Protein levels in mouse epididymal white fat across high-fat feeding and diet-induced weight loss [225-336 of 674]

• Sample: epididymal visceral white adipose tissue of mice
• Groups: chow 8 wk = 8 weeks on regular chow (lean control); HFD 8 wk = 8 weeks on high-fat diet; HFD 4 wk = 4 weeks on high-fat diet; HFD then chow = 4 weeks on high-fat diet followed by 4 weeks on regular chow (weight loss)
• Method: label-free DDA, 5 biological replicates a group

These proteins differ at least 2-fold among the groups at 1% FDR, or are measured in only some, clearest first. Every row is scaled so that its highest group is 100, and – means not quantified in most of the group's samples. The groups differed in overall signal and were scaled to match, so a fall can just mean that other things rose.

• Arfgef1 Brefeldin A-inhibited guanine nucleotide-exchange protein 1 — chow 8 wk = 100, HFD 8 wk = 6, HFD 4 wk = 26, HFD then chow = 9
• Smpdl3a Cyclic GMP-AMP phosphodiesterase SMPDL3A — chow 8 wk = 10, HFD 8 wk = 65, HFD 4 wk = 37, HFD then chow = 100
• Spr Sepiapterin reductase — chow 8 wk = 100, HFD 8 wk = 13, HFD 4 wk = 37, HFD then chow = 17
• Hspb1 Heat shock protein beta-1 — chow 8 wk = 100, HFD 8 wk = 38, HFD 4 wk = 35, HFD then chow = 26
• Pakap PALM2-AKAP2 fusion protein — chow 8 wk = 100, HFD 8 wk = 31, HFD 4 wk = 72, HFD then chow = 20
• Fkbp10 Peptidyl-prolyl cis-trans isomerase FKBP10 — chow 8 wk = 8, HFD 8 wk = 100, HFD 4 wk = 33, HFD then chow = 78
• Lgals12 Galectin-12 — chow 8 wk = 100, HFD 8 wk = –, HFD 4 wk = 15, HFD then chow = –
• Pccb Propionyl-CoA carboxylase beta chain, mitochondrial — chow 8 wk = 100, HFD 8 wk = 19, HFD 4 wk = 24, HFD then chow = 18
• Adhfe1 Hydroxyacid-oxoacid transhydrogenase, mitochondrial — chow 8 wk = 100, HFD 8 wk = 14, HFD 4 wk = 18, HFD then chow = 10
• Atp13a1 Endoplasmic reticulum transmembrane helix translocase — chow 8 wk = 100, HFD 8 wk = 15, HFD 4 wk = 22, HFD then chow = 24
• C1qa Complement C1q subcomponent subunit A — chow 8 wk = 9, HFD 8 wk = 100, HFD 4 wk = 22, HFD then chow = 47
• Kif3b Kinesin-like protein KIF3B — chow 8 wk = 100, HFD 8 wk = 11, HFD 4 wk = 8, HFD then chow = 10
• Cap1 Adenylyl cyclase-associated protein 1 — chow 8 wk = 30, HFD 8 wk = 89, HFD 4 wk = 61, HFD then chow = 100
• Cpt2 Carnitine O-palmitoyltransferase 2, mitochondrial — chow 8 wk = 100, HFD 8 wk = 43, HFD 4 wk = 64, HFD then chow = 31
• Dhdh Trans-1,2-dihydrobenzene-1,2-diol dehydrogenase — chow 8 wk = 100, HFD 8 wk = 28, HFD 4 wk = 30, HFD then chow = 20
• Trpv2 Transient receptor potential cation channel subfamily V member 2 — chow 8 wk = 10, HFD 8 wk = 100, HFD 4 wk = 60, HFD then chow = 100
• Fabp3 Fatty acid-binding protein, heart — chow 8 wk = 14, HFD 8 wk = 100, HFD 4 wk = 32, HFD then chow = 42
• Rcn3 Reticulocalbin-3 — chow 8 wk = 19, HFD 8 wk = 100, HFD 4 wk = 100, HFD then chow = 77
• C5 Complement C5 — chow 8 wk = 100, HFD 8 wk = 60, HFD 4 wk = 44, HFD then chow = 11
• Pcna Proliferating cell nuclear antigen — chow 8 wk = 22, HFD 8 wk = 71, HFD 4 wk = 60, HFD then chow = 100
• Arpc3 Actin-related protein 2/3 complex subunit 3 — chow 8 wk = 11, HFD 8 wk = 92, HFD 4 wk = 56, HFD then chow = 100
• Sod3 Extracellular superoxide dismutase [Cu-Zn] — chow 8 wk = 100, HFD 8 wk = 35, HFD 4 wk = 50, HFD then chow = 25
• Actr3 Actin-related protein 3 — chow 8 wk = 33, HFD 8 wk = 100, HFD 4 wk = 73, HFD then chow = 97
• Hp Haptoglobin — chow 8 wk = 95, HFD 8 wk = 42, HFD 4 wk = 100, HFD then chow = 21
• Bcat2 Branched-chain-amino-acid aminotransferase, mitochondrial — chow 8 wk = 100, HFD 8 wk = 17, HFD 4 wk = 20, HFD then chow = 28
• Slc1a5 Neutral amino acid transporter B(0) — chow 8 wk = 100, HFD 8 wk = 29, HFD 4 wk = 58, HFD then chow = 27
• Arap1 Arf-GAP with Rho-GAP domain, ANK repeat and PH domain-containing protein 1 — chow 8 wk = 20, HFD 8 wk = 100, HFD 4 wk = 51, HFD then chow = 73
• Nedd4 E3 ubiquitin-protein ligase NEDD4 — chow 8 wk = 100, HFD 8 wk = 34, HFD 4 wk = 51, HFD then chow = 29
• Ap2a1 AP-2 complex subunit alpha-1 — chow 8 wk = 9, HFD 8 wk = 100, HFD 4 wk = 45, HFD then chow = 79
• Cav1 Caveolin-1 — chow 8 wk = 100, HFD 8 wk = 27, HFD 4 wk = 56, HFD then chow = 26
• Nid1 Nidogen-1 — chow 8 wk = 100, HFD 8 wk = 34, HFD 4 wk = 65, HFD then chow = 31
• Fah Fumarylacetoacetase — chow 8 wk = 100, HFD 8 wk = 21, HFD 4 wk = 39, HFD then chow = 23
• Flii Protein flightless-1 homolog — chow 8 wk = 26, HFD 8 wk = 94, HFD 4 wk = 52, HFD then chow = 100
• Akr7a2 Aflatoxin B1 aldehyde reductase member 2 — chow 8 wk = 100, HFD 8 wk = 8, HFD 4 wk = 45, HFD then chow = 12
• Agrn Agrin — chow 8 wk = 100, HFD 8 wk = 59, HFD 4 wk = 38, HFD then chow = 13
• Pitrm1 Presequence protease, mitochondrial — chow 8 wk = 100, HFD 8 wk = 24, HFD 4 wk = 61, HFD then chow = 30
• Mrc1 Macrophage mannose receptor 1 — chow 8 wk = 27, HFD 8 wk = 100, HFD 4 wk = 62, HFD then chow = 83
• Nid2 Nidogen-2 — chow 8 wk = 100, HFD 8 wk = 32, HFD 4 wk = 64, HFD then chow = 34
• Ndufa5 NADH dehydrogenase [ubiquinone] 1 alpha subcomplex subunit 5 — chow 8 wk = 100, HFD 8 wk = 82, HFD 4 wk = 10, HFD then chow = 40
• Pip4k2a Phosphatidylinositol 5-phosphate 4-kinase type-2 alpha — chow 8 wk = 26, HFD 8 wk = 100, HFD 4 wk = 87, HFD then chow = 85
• Cpt1a Carnitine O-palmitoyltransferase 1, liver isoform — chow 8 wk = 17, HFD 8 wk = 100, HFD 4 wk = 56, HFD then chow = 91
• Hk2 Hexokinase-2 — chow 8 wk = 100, HFD 8 wk = 28, HFD 4 wk = 20, HFD then chow = 51
• Eps15l1 Epidermal growth factor receptor substrate 15-like 1 — chow 8 wk = 22, HFD 8 wk = 100, HFD 4 wk = 57, HFD then chow = 93
• Sdhb Succinate dehydrogenase [ubiquinone] iron-sulfur subunit, mitochondrial — chow 8 wk = 100, HFD 8 wk = 24, HFD 4 wk = 45, HFD then chow = 29
• Sh3kbp1 SH3 domain-containing kinase-binding protein 1 — chow 8 wk = 20, HFD 8 wk = 87, HFD 4 wk = 81, HFD then chow = 100
• Abhd5 1-acylglycerol-3-phosphate O-acyltransferase ABHD5 — chow 8 wk = 100, HFD 8 wk = 42, HFD 4 wk = 55, HFD then chow = 27
• Clip1 CAP-Gly domain-containing linker protein 1 — chow 8 wk = 15, HFD 8 wk = 73, HFD 4 wk = 37, HFD then chow = 100
• Nnmt Nicotinamide N-methyltransferase — chow 8 wk = 100, HFD 8 wk = 10, HFD 4 wk = 49, HFD then chow = –
• Acad10 Acyl-CoA dehydrogenase family member 10 — chow 8 wk = 100, HFD 8 wk = 32, HFD 4 wk = 32, HFD then chow = 20
• Iah1 Isoamyl acetate-hydrolyzing esterase 1 homolog — chow 8 wk = 100, HFD 8 wk = –, HFD 4 wk = 11, HFD then chow = 22
• Fermt2 Fermitin family homolog 2 — chow 8 wk = 100, HFD 8 wk = 32, HFD 4 wk = 46, HFD then chow = 22
• Ahcyl2 Putative adenosylhomocysteinase 3 — chow 8 wk = 100, HFD 8 wk = 16, HFD 4 wk = 61, HFD then chow = 28
• Abat 4-aminobutyrate aminotransferase, mitochondrial — chow 8 wk = 100, HFD 8 wk = 26, HFD 4 wk = 33, HFD then chow = 13
• Aprt Adenine phosphoribosyltransferase — chow 8 wk = 28, HFD 8 wk = 98, HFD 4 wk = 58, HFD then chow = 100
• Fads3 Fatty acid desaturase 3 — chow 8 wk = 100, HFD 8 wk = 36, HFD 4 wk = 70, HFD then chow = 21
• Atp6v0a1 V-type proton ATPase 116 kDa subunit a 1 — chow 8 wk = 17, HFD 8 wk = 93, HFD 4 wk = 43, HFD then chow = 100
• Gbe1 1,4-alpha-glucan-branching enzyme — chow 8 wk = 100, HFD 8 wk = 25, HFD 4 wk = 34, HFD then chow = 26
• Hspg2 Basement membrane-specific heparan sulfate proteoglycan core protein — chow 8 wk = 100, HFD 8 wk = 40, HFD 4 wk = 66, HFD then chow = 37
• Col5a2 Collagen alpha-2(V) chain — chow 8 wk = 29, HFD 8 wk = 100, HFD 4 wk = 56, HFD then chow = 61
• Sort1 Sortilin — chow 8 wk = 100, HFD 8 wk = –, HFD 4 wk = 10, HFD then chow = 17
• Aldh1a7 Aldehyde dehydrogenase, cytosolic 1 — chow 8 wk = 100, HFD 8 wk = 32, HFD 4 wk = 78, HFD then chow = 20
• Prkar2b cAMP-dependent protein kinase type II-beta regulatory subunit — chow 8 wk = 100, HFD 8 wk = 57, HFD 4 wk = 50, HFD then chow = 25
• Sptan1 Spectrin alpha chain, non-erythrocytic 1 — chow 8 wk = 100, HFD 8 wk = 53, HFD 4 wk = 65, HFD then chow = 37
• Cidec Lipid transferase CIDEC — chow 8 wk = 100, HFD 8 wk = 17, HFD 4 wk = 47, HFD then chow = 26
• Akr1a1 Aldo-keto reductase family 1 member A1 — chow 8 wk = 27, HFD 8 wk = 53, HFD 4 wk = 45, HFD then chow = 100
• Nsf Vesicle-fusing ATPase — chow 8 wk = 25, HFD 8 wk = 87, HFD 4 wk = 51, HFD then chow = 100
• Plg Plasminogen — chow 8 wk = 100, HFD 8 wk = 12, HFD 4 wk = 51, HFD then chow = 40
• Gpd1 Glycerol-3-phosphate dehydrogenase [NAD(+)], cytoplasmic — chow 8 wk = 100, HFD 8 wk = 28, HFD 4 wk = 59, HFD then chow = 34
• Lpgat1 Acyl-CoA:lysophosphatidylglycerol acyltransferase 1 — chow 8 wk = 100, HFD 8 wk = 33, HFD 4 wk = 48, HFD then chow = 22
• Asph Aspartyl/asparaginyl beta-hydroxylase — chow 8 wk = 100, HFD 8 wk = 36, HFD 4 wk = 37, HFD then chow = 39
• Ppa1 Inorganic pyrophosphatase — chow 8 wk = 100, HFD 8 wk = 30, HFD 4 wk = 54, HFD then chow = 39
• Apoc3 Apolipoprotein C-III — chow 8 wk = 96, HFD 8 wk = 58, HFD 4 wk = 100, HFD then chow = 23
• Ablim1 Actin-binding LIM protein 1 — chow 8 wk = 100, HFD 8 wk = 23, HFD 4 wk = 67, HFD then chow = 19
• Arhgap45 Rho GTPase-activating protein 45 — chow 8 wk = –, HFD 8 wk = 80, HFD 4 wk = 28, HFD then chow = 100
• Atp6v1a V-type proton ATPase catalytic subunit A — chow 8 wk = 29, HFD 8 wk = 88, HFD 4 wk = 73, HFD then chow = 100
• Abhd11 sn-1-specific diacylglycerol lipase ABHD11 — chow 8 wk = 100, HFD 8 wk = –, HFD 4 wk = 31, HFD then chow = 17
• Ak2 Adenylate kinase 2, mitochondrial — chow 8 wk = 100, HFD 8 wk = 20, HFD 4 wk = 55, HFD then chow = 23
• Vat1 Synaptic vesicle membrane protein VAT-1 homolog — chow 8 wk = 34, HFD 8 wk = 100, HFD 4 wk = 89, HFD then chow = 98
• Sgce Epsilon-sarcoglycan — chow 8 wk = 100, HFD 8 wk = 12, HFD 4 wk = 43, HFD then chow = 18
• Atp6v1e1 V-type proton ATPase subunit E 1 — chow 8 wk = 34, HFD 8 wk = 97, HFD 4 wk = 73, HFD then chow = 100
• Ndufa8 NADH dehydrogenase [ubiquinone] 1 alpha subcomplex subunit 8 — chow 8 wk = 100, HFD 8 wk = 14, HFD 4 wk = 61, HFD then chow = 23
• Septin4 Septin-4 — chow 8 wk = 82, HFD 8 wk = 37, HFD 4 wk = 100, HFD then chow = 19
• Gstt2 Glutathione S-transferase theta-2 — chow 8 wk = 100, HFD 8 wk = 13, HFD 4 wk = 37, HFD then chow = 16
• P01878 Ig alpha chain C region — chow 8 wk = 100, HFD 8 wk = 26, HFD 4 wk = 17, HFD then chow = 41
• Pygl Glycogen phosphorylase, liver form — chow 8 wk = 100, HFD 8 wk = 24, HFD 4 wk = 29, HFD then chow = 25
• Cat Catalase — chow 8 wk = 100, HFD 8 wk = 40, HFD 4 wk = 74, HFD then chow = 35
• Acat1 Acetyl-CoA acetyltransferase, mitochondrial — chow 8 wk = 100, HFD 8 wk = 41, HFD 4 wk = 50, HFD then chow = 43
• Amdhd2 N-acetylglucosamine-6-phosphate deacetylase — chow 8 wk = 12, HFD 8 wk = 74, HFD 4 wk = 80, HFD then chow = 100
• Hk1 Hexokinase-1 — chow 8 wk = 27, HFD 8 wk = 78, HFD 4 wk = 60, HFD then chow = 100
• Gpd1l Glycerol-3-phosphate dehydrogenase 1-like protein — chow 8 wk = 100, HFD 8 wk = 17, HFD 4 wk = 31, HFD then chow = 34
• Samhd1 Deoxynucleoside triphosphate triphosphohydrolase SAMHD1 — chow 8 wk = 34, HFD 8 wk = 95, HFD 4 wk = 73, HFD then chow = 100
• Oplah 5-oxoprolinase — chow 8 wk = 100, HFD 8 wk = 19, HFD 4 wk = 23, HFD then chow = 24
• Uap1 UDP-N-acetylhexosamine pyrophosphorylase — chow 8 wk = 100, HFD 8 wk = 13, HFD 4 wk = 29, HFD then chow = –
• Hexb Beta-hexosaminidase subunit beta — chow 8 wk = 17, HFD 8 wk = 53, HFD 4 wk = 52, HFD then chow = 100
• Cox4i1 Cytochrome c oxidase subunit 4 isoform 1, mitochondrial — chow 8 wk = 100, HFD 8 wk = 23, HFD 4 wk = 61, HFD then chow = 68
• Tagln2 Transgelin-2 — chow 8 wk = 42, HFD 8 wk = 93, HFD 4 wk = 83, HFD then chow = 100
• Aimp1 Aminoacyl tRNA synthase complex-interacting multifunctional protein 1 — chow 8 wk = 100, HFD 8 wk = 20, HFD 4 wk = 31, HFD then chow = 24
• Tuba4a Tubulin alpha-4A chain — chow 8 wk = 25, HFD 8 wk = 96, HFD 4 wk = 37, HFD then chow = 100
• Gas7 Growth arrest-specific protein 7 — chow 8 wk = 18, HFD 8 wk = 100, HFD 4 wk = 89, HFD then chow = 80
• Pcyox1 Prenylcysteine oxidase 1 — chow 8 wk = 100, HFD 8 wk = 29, HFD 4 wk = 35, HFD then chow = 29
• Rnh1 Ribonuclease inhibitor — chow 8 wk = 33, HFD 8 wk = 67, HFD 4 wk = 84, HFD then chow = 100
• Ncf2 Neutrophil cytosol factor 2 — chow 8 wk = –, HFD 8 wk = 75, HFD 4 wk = 42, HFD then chow = 100
• Aldh3b1 Aldehyde dehydrogenase family 3 member B1 — chow 8 wk = 17, HFD 8 wk = 66, HFD 4 wk = 63, HFD then chow = 100
• Isoc2a Isochorismatase domain-containing protein 2A — chow 8 wk = 100, HFD 8 wk = 25, HFD 4 wk = 40, HFD then chow = 24
• Hbb-b2 Hemoglobin subunit beta-2 — chow 8 wk = 100, HFD 8 wk = 14, HFD 4 wk = 75, HFD then chow = 26
• Hs1bp3 HCLS1-binding protein 3 — chow 8 wk = 30, HFD 8 wk = 82, HFD 4 wk = 66, HFD then chow = 100
• Aifm2 Ferroptosis suppressor protein 1 — chow 8 wk = 100, HFD 8 wk = –, HFD 4 wk = 52, HFD then chow = 15
• Acat2 Acetyl-CoA acetyltransferase, cytosolic — chow 8 wk = 97, HFD 8 wk = 13, HFD 4 wk = 100, HFD then chow = 50
• Tln2 Talin-2 — chow 8 wk = 100, HFD 8 wk = 34, HFD 4 wk = 46, HFD then chow = 21
• Acsf3 Malonate--CoA ligase ACSF3, mitochondrial — chow 8 wk = 100, HFD 8 wk = 27, HFD 4 wk = 12, HFD then chow = 37
• Me1 NADP-dependent malic enzyme — chow 8 wk = 96, HFD 8 wk = 71, HFD 4 wk = 100, HFD then chow = 35
• Lamc1 Laminin subunit gamma-1 — chow 8 wk = 100, HFD 8 wk = 47, HFD 4 wk = 76, HFD then chow = 40